# Mouse lung proteome in the pre-metastatic niche of 4T1 breast tumors, with and without low-dose thoracic irradiation

Female Balb/c mice received 4T1 cells in a mammary gland. 4T1 is a mouse mammary carcinoma that spreads readily to the lung. Whole lungs were taken on day 11, before overt metastasis, from sham-irradiated tumor-bearing mice, from tumor-bearing mice given three daily thoracic doses of 0.3 Gy on days 8 to 10, and from healthy non-tumor-bearing mice. A pre-metastatic niche is the state in which a distant primary tumor primes an organ, largely through recruited bone-marrow-derived myeloid cells such as neutrophils, so that arriving tumor cells can settle and grow.

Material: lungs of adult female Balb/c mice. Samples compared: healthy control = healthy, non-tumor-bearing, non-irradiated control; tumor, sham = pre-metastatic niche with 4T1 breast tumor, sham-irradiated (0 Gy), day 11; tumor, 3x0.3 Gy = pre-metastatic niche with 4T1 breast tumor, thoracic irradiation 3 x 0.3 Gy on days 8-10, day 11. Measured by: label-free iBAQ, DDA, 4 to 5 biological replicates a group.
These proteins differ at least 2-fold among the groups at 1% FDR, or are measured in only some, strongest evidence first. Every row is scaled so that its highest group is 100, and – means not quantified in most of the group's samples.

* Prtn3 (Myeloblastin)  healthy control = 1, tumor, sham = 48, tumor, 3x0.3 Gy = 100
* Cd177 (CD177 antigen)  healthy control = 3, tumor, sham = 76, tumor, 3x0.3 Gy = 100
* Mmp9 (Matrix metalloproteinase-9)  healthy control = 3, tumor, sham = 69, tumor, 3x0.3 Gy = 100
* Ngp (Neutrophilic granule protein)  healthy control = 15, tumor, sham = 88, tumor, 3x0.3 Gy = 100
* Camp (Cathelicidin antimicrobial peptide)  healthy control = 14, tumor, sham = 98, tumor, 3x0.3 Gy = 100
* S100a8 (Protein S100-A8)  healthy control = 14, tumor, sham = 96, tumor, 3x0.3 Gy = 100
* Ltf (Lactotransferrin)  healthy control = 5, tumor, sham = 100, tumor, 3x0.3 Gy = 94
* Ctsg (Cathepsin G)  healthy control = 12, tumor, sham = 92, tumor, 3x0.3 Gy = 100
* Mpo (Myeloperoxidase)  healthy control = 10, tumor, sham = 60, tumor, 3x0.3 Gy = 100
* Pkn1 (Serine/threonine-protein kinase N1)  healthy control = 19, tumor, sham = 82, tumor, 3x0.3 Gy = 100
* Rps8 (Small ribosomal subunit protein eS8)  healthy control = 20, tumor, sham = 76, tumor, 3x0.3 Gy = 100
* S100a9 (Protein S100-A9)  healthy control = 19, tumor, sham = 74, tumor, 3x0.3 Gy = 100
* Retnlg (Resistin-like gamma)  healthy control = 20, tumor, sham = 80, tumor, 3x0.3 Gy = 100
* Vrk1 (Serine/threonine-protein kinase VRK1)  healthy control = 21, tumor, sham = 90, tumor, 3x0.3 Gy = 100
* Pdcd6ip (Programmed cell death 6-interacting protein)  healthy control = 25, tumor, sham = 71, tumor, 3x0.3 Gy = 100
* Slc9a1 (Sodium/hydrogen exchanger 1)  healthy control = 15, tumor, sham = 75, tumor, 3x0.3 Gy = 100
* Dtna (Dystrobrevin alpha)  healthy control = 29, tumor, sham = 92, tumor, 3x0.3 Gy = 100
* Dock6 (Dedicator of cytokinesis protein 6)  healthy control = 17, tumor, sham = 67, tumor, 3x0.3 Gy = 100
* Rpl5 (Large ribosomal subunit protein uL18)  healthy control = 25, tumor, sham = 78, tumor, 3x0.3 Gy = 100
* Cand2 (Cullin-associated NEDD8-dissociated protein 2)  healthy control = 29, tumor, sham = 96, tumor, 3x0.3 Gy = 100
* Ncf1 (Neutrophil cytosol factor 1)  healthy control = 19, tumor, sham = 80, tumor, 3x0.3 Gy = 100
* Coq8a (Atypical kinase COQ8A, mitochondrial)  healthy control = 21, tumor, sham = 90, tumor, 3x0.3 Gy = 100
* Ccdc22 (Coiled-coil domain-containing protein 22)  healthy control = 28, tumor, sham = 68, tumor, 3x0.3 Gy = 100
* Lonp1 (Lon protease homolog, mitochondrial)  healthy control = 29, tumor, sham = 68, tumor, 3x0.3 Gy = 100
* Rac2 (Ras-related C3 botulinum toxin substrate 2)  healthy control = 30, tumor, sham = 90, tumor, 3x0.3 Gy = 100
* Hnrnpc (Heterogeneous nuclear ribonucleoproteins C1/C2)  healthy control = 30, tumor, sham = 100, tumor, 3x0.3 Gy = 96
* Sf3b1 (Splicing factor 3B subunit 1)  healthy control = 30, tumor, sham = 91, tumor, 3x0.3 Gy = 100
* Itgb2 (Integrin beta-2)  healthy control = 34, tumor, sham = 82, tumor, 3x0.3 Gy = 100
* Matr3 (Matrin-3)  healthy control = 45, tumor, sham = 94, tumor, 3x0.3 Gy = 100
* Myef2 (Myelin expression factor 2)  healthy control = 42, tumor, sham = 94, tumor, 3x0.3 Gy = 100
* Rpl17 (Large ribosomal subunit protein uL22)  healthy control = 48, tumor, sham = 85, tumor, 3x0.3 Gy = 100
* Scgb1a1 (Uteroglobin)  healthy control = 76, tumor, sham = 100, tumor, 3x0.3 Gy = 48

Many of the proteins that vary are neutrophil granule and effector proteins, including Prtn3, Mpo, Ctsg, Camp, Ngp, Ltf, S100a8/S100a9, Cd177, Mmp9, Retnlg, Ncf1 and Itgb2. They are lowest in healthy lungs and mostly highest in irradiated tumor-bearing lungs, while lactotransferrin is about equally high in both tumor-bearing groups. These shifts in bulk tissue most likely reflect more neutrophils in the lung rather than changes within resident lung cells.